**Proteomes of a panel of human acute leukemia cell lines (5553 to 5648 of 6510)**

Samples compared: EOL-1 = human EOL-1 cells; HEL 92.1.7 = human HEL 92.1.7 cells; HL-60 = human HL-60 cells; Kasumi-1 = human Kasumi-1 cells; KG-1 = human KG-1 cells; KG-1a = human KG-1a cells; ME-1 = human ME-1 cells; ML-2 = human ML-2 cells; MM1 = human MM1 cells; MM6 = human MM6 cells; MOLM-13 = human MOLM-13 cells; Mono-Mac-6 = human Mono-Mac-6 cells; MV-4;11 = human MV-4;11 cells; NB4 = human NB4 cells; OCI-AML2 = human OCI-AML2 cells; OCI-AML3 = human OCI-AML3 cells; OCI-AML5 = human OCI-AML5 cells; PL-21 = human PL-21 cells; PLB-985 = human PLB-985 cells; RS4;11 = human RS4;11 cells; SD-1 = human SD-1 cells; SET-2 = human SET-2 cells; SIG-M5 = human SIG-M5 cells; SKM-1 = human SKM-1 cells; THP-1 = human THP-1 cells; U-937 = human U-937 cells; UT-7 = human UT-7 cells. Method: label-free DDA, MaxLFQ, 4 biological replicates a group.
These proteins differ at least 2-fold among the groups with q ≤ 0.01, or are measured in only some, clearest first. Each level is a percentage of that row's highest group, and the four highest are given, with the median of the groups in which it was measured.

| Gene name | Accession | Protein name | Levels |
| --- | --- | --- | --- |
| CNPY4 | Q8N129 | Protein canopy homolog 4 | U-937 (100), MM1 (69), MV-4;11 (65), HL-60 (60), median of 19 (39) |
| ELP6 | Q0PNE2 | Elongator complex protein 6 | KG-1a (100), EOL-1 (99), OCI-AML5 (96), HL-60 (95), median of 27 (71) |
| PPFIA3 | O75145 | Liprin-alpha-3 | SET-2 (100), THP-1 (48), U-937 (37), SD-1 (36), median of 16 (27) |
| CD276 | Q5ZPR3 | CD276 antigen | OCI-AML3 (100), SKM-1 (84), THP-1 (49), MV-4;11 (37), median of 7 (37) |
| SLC25A17 | O43808 | Peroxisomal membrane protein PMP34 | RS4;11 (100), HEL 92.1.7 (86), ML-2 (81), HL-60 (79), median of 19 (53) |
| UBIAD1 | Q9Y5Z9 | UbiA prenyltransferase domain-containing protein 1 | PLB-985 (100), U-937 (98), KG-1 (84), HL-60 (79), median of 18 (65) |
| KCTD5 | Q9NXV2 | BTB/POZ domain-containing protein KCTD5 | SD-1 (100), UT-7 (88), KG-1 (77), U-937 (77), median of 19 (55) |
| CETN3 | O15182 | Centrin-3 | SD-1 (100), ML-2 (61), HL-60 (59), SKM-1 (57), median of 14 (53) |
| PRTFDC1 | Q9NRG1 | Phosphoribosyltransferase domain-containing protein 1 | HEL 92.1.7 (100), Kasumi-1 (60), SET-2 (32), THP-1 (20) |
| MIEF1 | Q9NQG6 | Mitochondrial dynamics protein MIEF1 | PL-21 (100), PLB-985 (94), U-937 (82), RS4;11 (81), median of 22 (56) |
| TDRKH | Q9Y2W6 | Tudor and KH domain-containing protein | HEL 92.1.7 (100), SET-2 (85), UT-7 (78), ME-1 (42), median of 15 (38) |
| BEND3 | Q5T5X7 | BEN domain-containing protein 3 | NB4 (100), THP-1 (99), HL-60 (93), RS4;11 (91), median of 21 (77) |
| DCAF5 | Q96JK2 | DDB1- and CUL4-associated factor 5 | KG-1a (100), SET-2 (42), UT-7 (40), KG-1 (28), median of 6 (28) |
| ZMYND11 | Q15326 | Zinc finger MYND domain-containing protein 11 | ML-2 (100), UT-7 (91), U-937 (91), OCI-AML5 (86), median of 21 (62) |
| ZCCHC7 | Q8N3Z6 | Zinc finger CCHC domain-containing protein 7 | RS4;11 (100), ML-2 (72), MV-4;11 (46), MOLM-13 (42), median of 10 (35) |
| CRCP | O75575 | DNA-directed RNA polymerase III subunit RPC9 | KG-1 (100), UT-7 (95), HL-60 (95), RS4;11 (92), median of 24 (71) |
| DPF3 | Q92784 | Zinc finger protein DPF3 | HEL 92.1.7 (100), SET-2 (42), OCI-AML5 (28), SD-1 (24), median of 5 (28) |
| ADGRA2 | Q96PE1 | Adhesion G protein-coupled receptor A2 | U-937 (100), MM1 (28), MV-4;11 (24), Mono-Mac-6 (18), median of 6 (18) |
| MAP1LC3B/MAP1LC3B2 | Q9GZQ8 | Microtubule-associated protein 1 light chain 3 beta | SD-1 (100), HEL 92.1.7 (99), NB4 (87), OCI-AML5 (64), median of 20 (40) |
| CR1 | P17927 | Complement receptor type 1 | OCI-AML2 (100), SKM-1 (78), NB4 (60), UT-7 (34), median of 5 (60) |
| TNFRSF10B | O14763 | Tumor necrosis factor receptor superfamily member 10B | SIG-M5 (100), MV-4;11 (67), OCI-AML3 (52), MOLM-13 (41), median of 10 (34) |
| YPEL5 | P62699 | Protein yippee-like 5 | MOLM-13 (100), OCI-AML2 (88), KG-1a (86), SET-2 (84), median of 23 (65) |
| ANKRD46 | Q86W74 | Ankyrin repeat domain-containing protein 46 | HEL 92.1.7 (100), OCI-AML5 (64), ME-1 (61), SKM-1 (57), median of 19 (43) |
| CASC3 | O15234 | Protein CASC3 | PLB-985 (100), Kasumi-1 (98), UT-7 (98), KG-1 (90), median of 27 (68) |
| MED17 | Q9NVC6 | Mediator of RNA polymerase II transcription subunit 17 | EOL-1 (100), NB4 (87), SD-1 (81), KG-1a (79), median of 27 (64) |
| CENPM | Q9NSP4 | Centromere protein M | KG-1a (100), PLB-985 (99), ML-2 (77), SD-1 (75), median of 25 (47) |
| ITPR3 | Q14573 | Inositol 1,4,5-trisphosphate-gated calcium channel ITPR3 | HL-60 (100), THP-1 (96), ME-1 (84), SKM-1 (57), median of 20 (51) |
| DDX60 | Q8IY21 | Probable ATP-dependent RNA helicase DDX60 | ME-1 (100), ML-2 (56), HEL 92.1.7 (49), SET-2 (39), median of 11 (30) |
| CDC16 | Q13042 | Cell division cycle protein 16 homolog | Mono-Mac-6 (100), MM6 (100), SD-1 (98), ML-2 (88), median of 27 (71) |
| ZNF579 | Q8NAF0 | Zinc finger protein 579 | Kasumi-1 (100), RS4;11 (90), KG-1 (76), ME-1 (70), median of 22 (56) |
| ARRDC1 | Q8N5I2 | Arrestin domain-containing protein 1 | SKM-1 (100), EOL-1 (97), SIG-M5 (97), MV-4;11 (94), median of 23 (80) |
| DPCD | Q9BVM2 | Protein DPCD | NB4 (100), Kasumi-1 (83), PLB-985 (63), SET-2 (52), median of 17 (47) |
| RSBN1 | Q5VWQ0 | Lysine-specific demethylase 9 | THP-1 (100), ME-1 (94), OCI-AML2 (86), U-937 (86), median of 27 (69) |
| MSL2 | Q9HCI7 | E3 ubiquitin-protein ligase MSL2 | EOL-1 (100), KG-1a (84), RS4;11 (84), ML-2 (78), median of 23 (62) |
| TARS3 | A2RTX5 | Threonine--tRNA ligase 2, cytoplasmic | RS4;11 (100), MM6 (62), U-937 (59), NB4 (57), median of 14 (39) |
| CYLD | Q9NQC7 | Ubiquitin carboxyl-terminal hydrolase CYLD | EOL-1 (100), SD-1 (99), MV-4;11 (86), OCI-AML3 (84), median of 20 (52) |
| ZNF217 | O75362 | Zinc finger protein 217 | OCI-AML3 (100), SIG-M5 (88), SET-2 (68), MV-4;11 (67), median of 18 (62) |
| TRMT13 | Q9NUP7 | tRNA:m(4)X modification enzyme TRM13 homolog | RS4;11 (100), SD-1 (77), OCI-AML3 (57), HEL 92.1.7 (55), median of 17 (44) |
| TMOD1 | P28289 | Tropomodulin-1 | UT-7 (100), SD-1 (82), SET-2 (42), THP-1 (39), median of 7 (39) |
| LSM5 | Q9Y4Y9 | U6 snRNA-associated Sm-like protein LSm5 | OCI-AML5 (100), PL-21 (90), Mono-Mac-6 (87), Kasumi-1 (86), median of 18 (69) |
| CEACAM6 | P40199 | Cell adhesion molecule CEACAM6 | OCI-AML2 (100), PLB-985 (31), ME-1 (15) |
| PLGRKT | Q9HBL7 | Plasminogen receptor (KT) | HL-60 (100), SET-2 (76), UT-7 (62), HEL 92.1.7 (59), median of 11 (40) |
| MED25 | Q71SY5 | Mediator of RNA polymerase II transcription subunit 25 | ML-2 (100), Mono-Mac-6 (97), MM6 (93), Kasumi-1 (88), median of 27 (66) |
| RPL31 | P62899 | Large ribosomal subunit protein eL31 | SD-1 (100), U-937 (87), SET-2 (76), HEL 92.1.7 (75), median of 27 (61) |
| SNRNP48 | Q6IEG0 | U11/U12 small nuclear ribonucleoprotein 48 kDa protein | UT-7 (100), PLB-985 (82), SET-2 (72), HL-60 (54), median of 9 (35) |
| KCNN4 | O15554 | Intermediate conductance calcium-activated potassium channel protein 4 | UT-7 (100), SD-1 (88), SET-2 (77), ME-1 (58), median of 14 (46) |
| SLC25A21 | Q9BQT8 | Mitochondrial 2-oxodicarboxylate carrier | UT-7 (100), HEL 92.1.7 (22) |
| RRAS2 | P62070 | Ras-related protein R-Ras2 | SD-1 (100), OCI-AML5 (64), KG-1 (47), SKM-1 (45), median of 9 (37) |
| DHX57 | Q6P158 | Putative ATP-dependent RNA helicase DHX57 | EOL-1 (100), U-937 (86), SET-2 (84), KG-1 (83), median of 27 (60) |
| LAT | O43561 | Linker for activation of T-cells family member 1 | HEL 92.1.7 (100), OCI-AML3 (27), UT-7 (25) |
| GMEB1 | Q9Y692 | Glucocorticoid modulatory element-binding protein 1 | THP-1 (100), SKM-1 (98), OCI-AML2 (86), Kasumi-1 (80), median of 25 (56) |
| CDH2 | P19022 | Cadherin-2 | KG-1a (100), SET-2 (49), MM1 (19) |
| FHIT | P49789 | Bis(5'-adenosyl)-triphosphatase | ME-1 (100), Kasumi-1 (40), MM1 (38), SET-2 (36), median of 10 (31) |
| ISCA1 | Q9BUE6 | Iron-sulfur cluster assembly 1 homolog, mitochondrial | RS4;11 (100), Kasumi-1 (91), HEL 92.1.7 (89), OCI-AML2 (72), median of 11 (55) |
| CTU1 | Q7Z7A3 | Cytoplasmic tRNA 2-thiolation protein 1 | UT-7 (100), KG-1 (84), SD-1 (77), PL-21 (74), median of 26 (58) |
| RWDD4 | Q6NW29 | RWD domain-containing protein 4 | EOL-1 (100), PL-21 (82), MM6 (77), SET-2 (77), median of 26 (51) |
| TLK1 | Q9UKI8 | Serine/threonine-protein kinase tousled-like 1 | ME-1 (100), RS4;11 (76), SET-2 (69), Kasumi-1 (66), median of 26 (51) |
| SYF2 | O95926 | Pre-mRNA-splicing factor SYF2 | U-937 (100), SKM-1 (94), UT-7 (87), EOL-1 (85), median of 27 (74) |
| TPRN | Q4KMQ1 | Taperin | OCI-AML3 (100), NB4 (93), PLB-985 (92), SD-1 (85), median of 13 (58) |
| ETS1 | P14921 | Protein C-ets-1 | SD-1 (100), HEL 92.1.7 (49), U-937 (41), KG-1a (34), median of 6 (34) |
| VHL | P40337 | von Hippel-Lindau disease tumor suppressor | PL-21 (100), U-937 (100), KG-1a (94), MM1 (92), median of 23 (65) |
| CSRP3 | P50461 | Cysteine and glycine-rich protein 3 | OCI-AML5 (100), OCI-AML2 (20), MV-4;11 (19), OCI-AML3 (17), median of 5 (19) |
| SELENOK | Q9Y6D0 | Selenoprotein K | SKM-1 (100), THP-1 (53), MM6 (42), SIG-M5 (41), median of 12 (35) |
| SLC30A7 | Q8NEW0 | Zinc transporter 7 | HL-60 (100), THP-1 (75), NB4 (70), UT-7 (62), median of 24 (41) |
| AHR | P35869 | Aryl hydrocarbon receptor | KG-1a (100), KG-1 (94), MV-4;11 (66), Kasumi-1 (57), median of 7 (57) |
| MCM3AP | O60318 | Germinal-center associated nuclear protein | UT-7 (100), RS4;11 (86), HL-60 (74), OCI-AML2 (71), median of 27 (64) |
| PHRF1 | Q9P1Y6 | PHD and RING finger domain-containing protein 1 | RS4;11 (100), ME-1 (71), PL-21 (70), SKM-1 (69), median of 27 (59) |
| DESI2 | Q9BSY9 | Deubiquitinase DESI2 | OCI-AML2 (100), U-937 (96), KG-1a (80), KG-1 (74), median of 19 (66) |
| MAU2 | Q9Y6X3 | MAU2 chromatid cohesion factor homolog | OCI-AML3 (100), ML-2 (88), NB4 (81), SD-1 (74), median of 26 (54) |
| PIGG | Q5H8A4 | GPI ethanolamine phosphate transferase 2, catalytic subunit | HL-60 (100), NB4 (95), Kasumi-1 (69), U-937 (64), median of 21 (48) |
| CHMP2B | Q9UQN3 | Charged multivesicular body protein 2b | SET-2 (100), KG-1a (95), U-937 (85), PL-21 (66), median of 26 (51) |
| BOLA1 | Q9Y3E2 | BolA-like protein 1 | SKM-1 (100), OCI-AML5 (97), OCI-AML3 (74), KG-1a (73), median of 22 (45) |
| RBL1 | P28749 | Retinoblastoma-like protein 1 | THP-1 (100), Mono-Mac-6 (98), SIG-M5 (87), MM6 (79), median of 21 (56) |
| ENOSF1 | Q7L5Y1 | Mitochondrial enolase superfamily member 1 | Mono-Mac-6 (100), MM6 (100), THP-1 (99), HEL 92.1.7 (98), median of 21 (61) |
| HUS1 | O60921 | Checkpoint protein HUS1 | PL-21 (100), EOL-1 (99), U-937 (97), KG-1a (92), median of 24 (65) |
| DPH1 | Q9BZG8 | 2-(3-amino-3-carboxypropyl)histidine synthase subunit 1 | UT-7 (100), EOL-1 (92), MV-4;11 (91), SD-1 (84), median of 27 (66) |
| IRF2 | P14316 | Interferon regulatory factor 2 | SD-1 (100), SET-2 (71), ML-2 (63), ME-1 (63), median of 23 (41) |
| MT-ND5 | P03915 | NADH-ubiquinone oxidoreductase chain 5 | HL-60 (100), MV-4;11 (58), OCI-AML3 (58), SIG-M5 (57), median of 26 (36) |
| HACD2 | Q6Y1H2 | Very-long-chain (3R)-3-hydroxyacyl-CoA dehydratase 2 | SD-1 (100), ME-1 (84), PL-21 (78), MOLM-13 (74), median of 23 (54) |
| TSEN54 | Q7Z6J9 | tRNA-splicing endonuclease subunit Sen54 | RS4;11 (100), OCI-AML3 (86), ME-1 (82), SIG-M5 (76), median of 27 (61) |
| PPP1R9A | Q9ULJ8 | Neurabin-1 | HEL 92.1.7 (100), KG-1 (35), SET-2 (29), Mono-Mac-6 (17), median of 5 (29) |
| SHFL | Q9NUL5 | Shiftless antiviral inhibitor of ribosomal frameshifting protein | UT-7 (100), HEL 92.1.7 (52), SET-2 (50), KG-1a (46), median of 12 (32) |
| ENDOG | Q14249 | Endonuclease G, mitochondrial | Kasumi-1 (100), NB4 (45), SKM-1 (42), OCI-AML5 (42), median of 18 (33) |
| XYLB | O75191 | Xylulose kinase | THP-1 (100), Kasumi-1 (80), OCI-AML3 (70), KG-1 (69), median of 18 (55) |
| ZFC3H1 | O60293 | Zinc finger C3H1 domain-containing protein | HEL 92.1.7 (100), UT-7 (71), PLB-985 (60), SIG-M5 (60), median of 26 (43) |
| RNF13 | O43567 | E3 ubiquitin-protein ligase RNF13 | MOLM-13 (100), PL-21 (88), ME-1 (61), SIG-M5 (60), median of 24 (47) |
| ZNF768 | Q9H5H4 | Zinc finger protein 768 | PLB-985 (100), ML-2 (83), UT-7 (52), SET-2 (45), median of 11 (30) |
| HAUS8 | Q9BT25 | HAUS augmin-like complex subunit 8 | UT-7 (100), HEL 92.1.7 (82), U-937 (76), NB4 (75), median of 22 (60) |
| PHLPP1 | O60346 | PH domain leucine-rich repeat-containing protein phosphatase 1 | RS4;11 (100), MV-4;11 (30), OCI-AML5 (28), KG-1 (16), median of 5 (28) |
| ZNF512B | Q96KM6 | Zinc finger protein 512B | OCI-AML3 (100), THP-1 (82), PL-21 (73), MM6 (69), median of 17 (60) |
| SLC35A1 | P78382 | CMP-sialic acid transporter | HL-60 (100), MOLM-13 (76), OCI-AML2 (66), ML-2 (65), median of 13 (46) |
| LILRA2 | Q8N149 | Leukocyte immunoglobulin-like receptor subfamily A member 2 | U-937 (100), THP-1 (94), SKM-1 (82), Mono-Mac-6 (51), median of 7 (51) |
| HOXA13 | P31271 | Homeobox protein Hox-A13 | OCI-AML3 (100), U-937 (46), MM6 (25) |
| VAMP4 | O75379 | Vesicle-associated membrane protein 4 | SET-2 (100), ML-2 (98), UT-7 (84), HEL 92.1.7 (76), median of 17 (48) |
| ZNRF2 | Q8NHG8 | E3 ubiquitin-protein ligase ZNRF2 | HL-60 (100), THP-1 (76), SET-2 (61), SD-1 (60), median of 24 (51) |
| PDSS2 | Q86YH6 | All trans-polyprenyl-diphosphate synthase PDSS2 | ML-2 (100), UT-7 (84), PLB-985 (78), SET-2 (74), median of 24 (50) |